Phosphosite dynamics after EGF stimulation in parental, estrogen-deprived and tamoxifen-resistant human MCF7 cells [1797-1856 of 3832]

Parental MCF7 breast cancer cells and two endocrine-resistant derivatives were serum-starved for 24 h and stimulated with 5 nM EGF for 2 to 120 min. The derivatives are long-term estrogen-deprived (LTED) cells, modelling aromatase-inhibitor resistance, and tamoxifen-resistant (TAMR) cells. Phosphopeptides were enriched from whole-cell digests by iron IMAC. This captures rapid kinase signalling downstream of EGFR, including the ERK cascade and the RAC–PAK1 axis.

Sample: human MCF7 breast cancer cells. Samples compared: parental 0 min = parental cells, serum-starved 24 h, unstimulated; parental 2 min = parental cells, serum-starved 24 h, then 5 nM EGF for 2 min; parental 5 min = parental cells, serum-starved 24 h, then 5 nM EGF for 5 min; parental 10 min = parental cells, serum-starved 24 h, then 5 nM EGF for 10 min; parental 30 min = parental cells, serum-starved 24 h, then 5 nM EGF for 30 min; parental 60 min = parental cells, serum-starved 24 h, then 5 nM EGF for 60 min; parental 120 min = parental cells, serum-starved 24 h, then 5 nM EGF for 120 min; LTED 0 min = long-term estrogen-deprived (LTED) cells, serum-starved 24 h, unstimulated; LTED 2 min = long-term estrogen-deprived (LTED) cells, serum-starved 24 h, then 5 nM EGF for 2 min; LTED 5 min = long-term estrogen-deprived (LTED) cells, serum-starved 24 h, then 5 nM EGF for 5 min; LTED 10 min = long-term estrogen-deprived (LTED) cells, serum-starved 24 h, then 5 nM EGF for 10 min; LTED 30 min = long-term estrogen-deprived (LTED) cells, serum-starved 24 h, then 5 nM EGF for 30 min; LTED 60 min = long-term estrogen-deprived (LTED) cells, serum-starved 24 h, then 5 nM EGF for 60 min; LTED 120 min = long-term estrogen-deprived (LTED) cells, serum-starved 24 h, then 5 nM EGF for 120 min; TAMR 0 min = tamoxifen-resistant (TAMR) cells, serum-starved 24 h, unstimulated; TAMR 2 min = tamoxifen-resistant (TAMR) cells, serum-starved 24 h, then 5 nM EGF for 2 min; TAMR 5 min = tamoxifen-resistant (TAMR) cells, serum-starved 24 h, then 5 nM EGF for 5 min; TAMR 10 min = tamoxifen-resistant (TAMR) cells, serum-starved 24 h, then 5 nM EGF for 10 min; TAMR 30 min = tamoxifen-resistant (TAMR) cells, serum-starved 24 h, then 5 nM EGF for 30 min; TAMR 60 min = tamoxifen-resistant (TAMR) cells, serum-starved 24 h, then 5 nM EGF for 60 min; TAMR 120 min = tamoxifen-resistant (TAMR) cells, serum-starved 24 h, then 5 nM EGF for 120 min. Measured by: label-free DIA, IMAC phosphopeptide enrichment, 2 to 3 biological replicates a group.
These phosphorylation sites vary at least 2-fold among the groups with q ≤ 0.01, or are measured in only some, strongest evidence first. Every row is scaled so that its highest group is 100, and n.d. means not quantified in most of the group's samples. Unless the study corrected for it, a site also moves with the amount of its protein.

| gene | residue | accession | description | parental 0 min | parental 2 min | parental 5 min | parental 10 min | parental 30 min | parental 60 min | parental 120 min | LTED 0 min | LTED 2 min | LTED 5 min | LTED 10 min | LTED 30 min | LTED 60 min | LTED 120 min | TAMR 0 min | TAMR 2 min | TAMR 5 min | TAMR 10 min | TAMR 30 min | TAMR 60 min | TAMR 120 min |
| --- | --- | --- | --- | --- | --- | --- | --- | --- | --- | --- | --- | --- | --- | --- | --- | --- | --- | --- | --- | --- | --- | --- | --- | --- |
| PRAG1 | Y413 | Q86YV5 | Inactive tyrosine-protein kinase PRAG1 | 76 | 100 | 74 | 48 | 67 | 55 | 78 | 62 | 82 | 54 | 61 | 47 | 54 | 65 | 15 | 16 | 19 | 19 | 18 | 14 | 20 |
| ZC3H11A | S758 | O75152 | Zinc finger CCCH domain-containing protein 11A | 82 | 72 | 88 | 73 | 75 | 65 | 83 | 20 | 25 | 63 | 58 | 35 | 31 | 29 | 63 | 94 | 97 | 100 | 82 | 61 | 54 |
| KIF12 | S369 | Q96FN5 | Kinesin-like protein KIF12 | 75 | 62 | 99 | 100 | 79 | 78 | 86 | n.d. | n.d. | n.d. | 11 | 5 | n.d. | n.d. | n.d. | 19 | 50 | 5 | 23 | n.d. | n.d. |
| SASH1 | S721 | O94885 | SAM and SH3 domain-containing protein 1 | n.d. | 12 | n.d. | n.d. | n.d. | n.d. | n.d. | 70 | 65 | 54 | 51 | 59 | 67 | 66 | 80 | 16 | 14 | 54 | 46 | 55 | 100 |
| SETX | S1366 | Q7Z333 | Probable helicase senataxin | 37 | 44 | 86 | 91 | 67 | 43 | 47 | 25 | 17 | 74 | 77 | 66 | 54 | 26 | 15 | 47 | 100 | 69 | 73 | 35 | 30 |
| CDT1 | T29 and/or S31 | Q9H211 | DNA replication factor Cdt1 | 70 | 74 | 83 | 90 | 86 | 82 | 100 | 48 | 47 | 57 | 62 | 47 | 49 | 56 | 24 | 19 | 23 | 26 | 22 | 24 | 29 |
| BICDL2 | S36 | A1A5D9 | BICD family-like cargo adapter 2 | 19 | n.d. | 14 | 18 | n.d. | 7 | 14 | 88 | 97 | 100 | 76 | 88 | 88 | 99 | n.d. | n.d. | 13 | n.d. | n.d. | n.d. | n.d. |
| ATG2A | S403 | Q2TAZ0 | Autophagy-related protein 2 homolog A | 22 | 29 | 32 | 18 | 23 | 20 | 21 | 61 | 50 | 56 | 41 | 49 | 39 | 33 | 53 | 100 | 90 | 58 | 48 | 28 | 39 |
| ATP13A3 | S817 | Q9H7F0 | Polyamine-transporting ATPase 13A3 | 94 | 94 | 85 | 76 | 83 | 86 | 100 | 37 | 40 | 35 | 39 | 34 | 37 | 38 | 39 | 34 | 40 | 36 | 33 | 38 | 38 |
| MICALL2 | S494 | Q8IY33 | MICAL-like protein 2 | 77 | 75 | 81 | 77 | 57 | 73 | 64 | 70 | 33 | 87 | 100 | 71 | 68 | 52 | 19 | 20 | n.d. | 20 | 15 | 17 | 9 |
| NCOA6 | S1481 | Q14686 | Nuclear receptor coactivator 6 | n.d. | 15 | 42 | 70 | 39 | 28 | n.d. | 20 | 20 | 53 | 80 | 75 | 57 | 22 | n.d. | 33 | 100 | 92 | 84 | 52 | 28 |
| PACS1 | S534 | Q6VY07 | Phosphofurin acidic cluster sorting protein 1 | 85 | 100 | 75 | 84 | 81 | 78 | 79 | 57 | 52 | 55 | 56 | 48 | 49 | 52 | 43 | 25 | n.d. | 24 | n.d. | n.d. | 7 |
| KRT18 | S100 | P05783 | Keratin, type I cytoskeletal 18 | 100 | 98 | 76 | 56 | 90 | 82 | 84 | 30 | 40 | 35 | 28 | 29 | 26 | 30 | 73 | 64 | 73 | 98 | 60 | 81 | 93 |
| SEPTIN5 | S225 | Q99719 | Septin-5 | 91 | 91 | 86 | 74 | 89 | 91 | 90 | 74 | 66 | 71 | 65 | 73 | 73 | 100 | 17 | 24 | 16 | 16 | 16 | 18 | 21 |
| TMEM131 | S1863 | Q92545 | Transmembrane protein 131 | 21 | 30 | 100 | 41 | 24 | 24 | 41 | n.d. | 14 | 40 | 44 | 20 | 15 | n.d. | n.d. | 38 | 33 | 19 | n.d. | n.d. | n.d. |
| MSX2 | S63 | P35548 | Homeobox protein MSX-2 | 90 | 89 | 97 | 88 | 86 | 84 | 83 | 86 | 86 | 87 | 85 | 87 | 89 | 100 | 21 | 16 | 32 | 20 | 27 | 17 | 23 |
| TRIP10 | S351 | Q15642 | Cdc42-interacting protein 4 | 29 | 31 | 24 | 26 | 30 | 31 | 29 | 33 | 33 | 26 | 25 | 28 | 29 | 37 | 100 | 57 | 63 | 71 | 81 | 94 | 83 |
| CAMSAP3 | S780 | Q9P1Y5 | Calmodulin-regulated spectrin-associated protein 3 | 80 | 91 | 96 | 95 | 85 | 91 | 100 | 34 | 34 | 48 | 69 | 38 | 41 | 37 | 36 | 25 | 53 | 52 | 49 | 45 | 43 |
| PGM2L1 | S175 | Q6PCE3 | Glucose 1,6-bisphosphate synthase | 100 | 23 | 35 | 78 | 75 | 62 | 71 | 91 | 42 | 94 | 98 | 97 | 93 | 63 | 3 | 7 | n.d. | 17 | 18 | 7 | 9 |
| RAB12 | S106 | Q6IQ22 | Ras-related protein Rab-12 | 74 | 75 | 63 | 72 | 79 | 72 | 82 | n.d. | n.d. | n.d. | n.d. | n.d. | 16 | n.d. | n.d. | 89 | 100 | n.d. | n.d. | n.d. | n.d. |
| SPTBN1 | T2320 | Q01082 | Spectrin beta chain, non-erythrocytic 1 | 68 | 59 | 76 | 64 | 71 | 100 | 70 | 13 | 19 | 13 | 15 | 24 | 16 | 20 | 24 | 8 | 8 | 14 | 21 | 19 | 48 |
| BIRC6 | S577 | Q9NR09 | Dual E2 ubiquitin-conjugating enzyme/E3 ubiquitin-protein ligase BIRC6 | 15 | 36 | 37 | 35 | 20 | n.d. | 36 | 16 | n.d. | n.d. | 11 | 14 | 12 | n.d. | 59 | 78 | 46 | 81 | 98 | 100 | 58 |
| UHRF1 | S287 | Q96T88 | E3 ubiquitin-protein ligase UHRF1 | 60 | 48 | 53 | 46 | 47 | 53 | 48 | 100 | 92 | 95 | 85 | 94 | 99 | 87 | 44 | 45 | 44 | 41 | 43 | 43 | 42 |
| DMXL2 | S434 | Q8TDJ6 | DmX-like protein 2 | 26 | 36 | 21 | 35 | 31 | 41 | 34 | 74 | 100 | 90 | 96 | 87 | 75 | 81 | 12 | 21 | n.d. | n.d. | n.d. | 20 | 16 |
| CASP6 | S79 | P55212 | Caspase-6 | 47 | 53 | 47 | 43 | 50 | 52 | 50 | 94 | 100 | 91 | 84 | 91 | 82 | 90 | 29 | 28 | 23 | 21 | 22 | 25 | 24 |
| PIK3C2A | S338 | O00443 | Phosphatidylinositol 4-phosphate 3-kinase C2 domain-containing subunit alpha | 30 | 29 | 28 | 25 | 23 | 27 | 29 | 51 | 42 | 49 | 41 | 56 | 56 | 41 | 69 | 100 | 67 | 61 | 65 | 68 | 71 |
| TJP3 | S856 | O95049 | Tight junction protein ZO-3 | 89 | 72 | 60 | 100 | 75 | 72 | 73 | 26 | 30 | 30 | 27 | 29 | 22 | 21 | 40 | 29 | 28 | 38 | 26 | 30 | 41 |
| ATXN2 | S624 | Q99700 | Ataxin-2 | 72 | 100 | 73 | 90 | 91 | 98 | 85 | 77 | 88 | 62 | 65 | 62 | 65 | 86 | 52 | 19 | 23 | 28 | 30 | 47 | 49 |
| PPP1R12A | S445 | O14974 | Protein phosphatase 1 regulatory subunit 12A | 27 | 26 | 19 | 22 | 23 | 18 | 17 | 73 | 58 | 77 | 42 | 57 | 41 | 82 | 87 | 100 | 96 | 74 | 68 | 76 | 81 |
| CEP170B | S1413 | Q9Y4F5 | Centrosomal protein of 170 kDa protein B | n.d. | n.d. | n.d. | n.d. | n.d. | n.d. | n.d. | 90 | 100 | 93 | 64 | 70 | 63 | 55 | n.d. | 6 | n.d. | n.d. | n.d. | n.d. | n.d. |
| DENND1A | S546 | Q8TEH3 | DENN domain-containing protein 1A | 100 | 89 | 52 | 59 | 77 | 86 | 93 | 83 | 71 | 56 | 37 | 40 | 42 | 57 | 61 | 13 | n.d. | n.d. | 12 | 9 | 11 |
| PHLDB3 | S254 | Q6NSJ2 | Pleckstrin homology-like domain family B member 3 | 29 | 26 | 33 | 18 | 29 | 32 | 34 | 100 | 80 | 73 | 93 | 47 | 83 | 85 | 22 | 18 | 27 | 12 | 31 | 28 | 29 |
| NCOR1 | S97 | O75376 | Nuclear receptor corepressor 1 | 36 | 30 | 44 | 100 | 61 | 36 | 42 | 15 | 15 | 34 | 69 | 62 | 32 | 29 | 12 | 29 | 58 | 51 | 44 | 29 | 16 |
| RCOR2 | S63 | Q8IZ40 | REST corepressor 2 | 86 | 93 | 81 | 78 | 64 | 100 | 78 | n.d. | n.d. | n.d. | n.d. | n.d. | n.d. | n.d. | n.d. | 12 | 12 | n.d. | n.d. | n.d. | 16 |
| PTPN13 | S969 | Q12923 | Tyrosine-protein phosphatase non-receptor type 13 | n.d. | 11 | n.d. | 7 | 16 | 9 | 9 | 79 | 100 | 76 | 71 | 84 | 53 | 84 | 12 | 17 | 16 | 15 | 16 | 18 | 21 |
| SURF2 | T190 | Q15527 | Surfeit locus protein 2 | 56 | 68 | 61 | 54 | 60 | 60 | 57 | 37 | 41 | 34 | 34 | 34 | 31 | 38 | 100 | 80 | 87 | 80 | 89 | 95 | 95 |
| CNNM4 | S728 | Q6P4Q7 | Metal transporter CNNM4 | 53 | 77 | 72 | 63 | 80 | 63 | 63 | 31 | 29 | 30 | 29 | 29 | 35 | 28 | 84 | 84 | 71 | 98 | 100 | 79 | 91 |
| NUFIP2 | S652 | Q7Z417 | FMR1-interacting protein NUFIP2 | 21 | 21 | 23 | 21 | 21 | 21 | 21 | 23 | 20 | 18 | 17 | 22 | 21 | 21 | 75 | 100 | 70 | 56 | 57 | 59 | 59 |
| BRMS1 | S58 | Q9HCU9 | Breast cancer metastasis-suppressor 1 | 48 | 35 | 40 | 47 | 95 | 89 | 79 | 27 | 36 | 32 | 44 | 79 | 100 | 70 | 10 | 31 | 33 | 42 | 84 | 93 | 58 |
| MTFR1L | S41 | Q9H019 | Mitochondrial fission regulator 1-like | 16 | n.d. | n.d. | n.d. | n.d. | n.d. | n.d. | n.d. | n.d. | n.d. | n.d. | n.d. | n.d. | n.d. | 100 | 84 | 77 | 73 | 70 | 70 | 79 |
| MKI67 | T1764 | P46013 | Proliferation marker protein Ki-67 | 7 | 8 | n.d. | 6 | 10 | 7 | 8 | 20 | 7 | 11 | 11 | 13 | 16 | 17 | 21 | 94 | 100 | 17 | 12 | 11 | 12 |
| TOMM22 | S15 | Q9NS69 | Mitochondrial import receptor subunit TOM22 homolog | 27 | 19 | 19 | 19 | 16 | 18 | 19 | 24 | 23 | 22 | 23 | 21 | 29 | 25 | 67 | 100 | 63 | 88 | 78 | 91 | 79 |
| TMX1 | S226 | Q9H3N1 | Thioredoxin-related transmembrane protein 1 | n.d. | n.d. | 28 | 57 | 23 | 21 | 13 | 23 | n.d. | 40 | 90 | 73 | 100 | 56 | n.d. | 47 | 56 | 68 | 68 | 51 | 23 |
| ADAM9 | S752 | Q13443 | Disintegrin and metalloproteinase domain-containing protein 9 | n.d. | n.d. | n.d. | n.d. | n.d. | n.d. | n.d. | 13 | n.d. | 9 | 4 | n.d. | n.d. | n.d. | 66 | 80 | 100 | 30 | 17 | 26 | 23 |
| RRM1 | S631 | P23921 | Ribonucleoside-diphosphate reductase large subunit | 26 | 29 | 26 | 17 | 24 | 24 | 23 | 70 | 99 | 92 | 95 | 91 | 100 | 99 | 56 | 37 | 48 | 47 | 47 | 50 | 47 |
| HELB | S1048 | Q8NG08 | DNA helicase B | 82 | n.d. | 68 | 77 | n.d. | n.d. | n.d. | n.d. | n.d. | n.d. | 100 | 87 | n.d. | 88 | n.d. | n.d. | 9 | n.d. | n.d. | 8 | 27 |
| PRKD2 | S197 | Q9BZL6 | Serine/threonine-protein kinase D2 | 76 | 88 | 32 | 43 | 34 | 39 | 100 | 29 | 32 | 57 | 22 | 21 | 24 | 53 | 25 | 10 | 6 | 18 | 18 | 22 | 24 |
| CBFA2T2 | S551 | O43439 | Protein CBFA2T2 | 70 | 80 | 80 | 96 | 91 | 88 | 79 | 75 | 76 | 78 | 100 | 69 | 71 | 74 | 20 | 25 | 36 | 29 | 39 | 45 | 34 |
| GAB2 | Y491 | Q9UQC2 | GRB2-associated-binding protein 2 | 15 | n.d. | n.d. | 68 | 27 | 25 | 19 | 44 | 92 | n.d. | n.d. | n.d. | 100 | 62 | n.d. | 5 | 6 | n.d. | n.d. | n.d. | n.d. |
| AKAP12 | S629 | Q02952 | A-kinase anchor protein 12 | n.d. | 6 | 7 | n.d. | n.d. | n.d. | 15 | 85 | 72 | 100 | 91 | 17 | 60 | 63 | n.d. | n.d. | n.d. | n.d. | n.d. | n.d. | n.d. |
| NUDC | T108 | Q9Y266 | Nuclear migration protein nudC | 40 | 35 | 46 | 46 | 53 | 53 | 44 | 35 | 35 | 38 | 37 | 35 | 50 | 48 | 100 | 93 | 78 | 84 | 95 | 97 | 78 |
| GABPA | S303 | Q06546 | GA-binding protein alpha chain | n.d. | n.d. | 10 | 31 | n.d. | n.d. | n.d. | n.d. | n.d. | 35 | 89 | n.d. | n.d. | n.d. | n.d. | 31 | 83 | 100 | 70 | 25 | n.d. |
| PRRC2B | S1489 | Q5JSZ5 | Protein PRRC2B | 76 | 73 | 67 | 78 | 93 | 90 | 100 | 66 | 33 | 65 | 64 | 35 | 31 | 38 | 36 | 12 | 16 | 33 | 26 | 25 | 23 |
| NHSL3 | S145 | Q9P206 | NHS-like protein 3 | 3 | n.d. | 5 | 10 | n.d. | 5 | 10 | 47 | 55 | 57 | 15 | 46 | 57 | 18 | 67 | 88 | 100 | 59 | 59 | 19 | 16 |
| TPI1 | S212 | P60174 | Triosephosphate isomerase | 64 | 62 | 59 | 61 | 62 | 60 | 61 | 33 | 31 | 31 | 27 | 32 | 31 | 35 | 100 | 66 | 76 | 98 | 92 | 99 | 94 |
| TJP3 | S327 | O95049 | Tight junction protein ZO-3 | 64 | 100 | 72 | 45 | 79 | 81 | 78 | 34 | 32 | 27 | 31 | 13 | 31 | 23 | 39 | 59 | 26 | 25 | 39 | 24 | 45 |
| EPS8L2 | S479 | Q9H6S3 | Epidermal growth factor receptor kinase substrate 8-like protein 2 | n.d. | n.d. | n.d. | n.d. | 100 | n.d. | n.d. | n.d. | n.d. | n.d. | n.d. | 78 | 56 | n.d. | n.d. | 7 | n.d. | n.d. | n.d. | n.d. | 13 |
| PIK3C2A | S259 | O00443 | Phosphatidylinositol 4-phosphate 3-kinase C2 domain-containing subunit alpha | 16 | 18 | 38 | 68 | 44 | 35 | 29 | 22 | 20 | 46 | 78 | 97 | 100 | 59 | n.d. | 33 | 46 | 55 | 66 | 63 | 44 |
| MIDEAS | S700 | Q6PJG2 | Mitotic deacetylase-associated SANT domain protein | 24 | 33 | 34 | 53 | 37 | 20 | 11 | 27 | n.d. | 46 | 44 | 56 | 28 | n.d. | 54 | 95 | 100 | 80 | 99 | 60 | 46 |
| RAPGEF6 | S1157 | Q8TEU7 | Rap guanine nucleotide exchange factor 6 | 94 | 96 | 61 | 70 | 88 | 100 | 98 | 37 | 45 | 28 | 33 | 34 | 39 | 41 | 31 | 13 | 13 | 21 | 32 | 35 | 52 |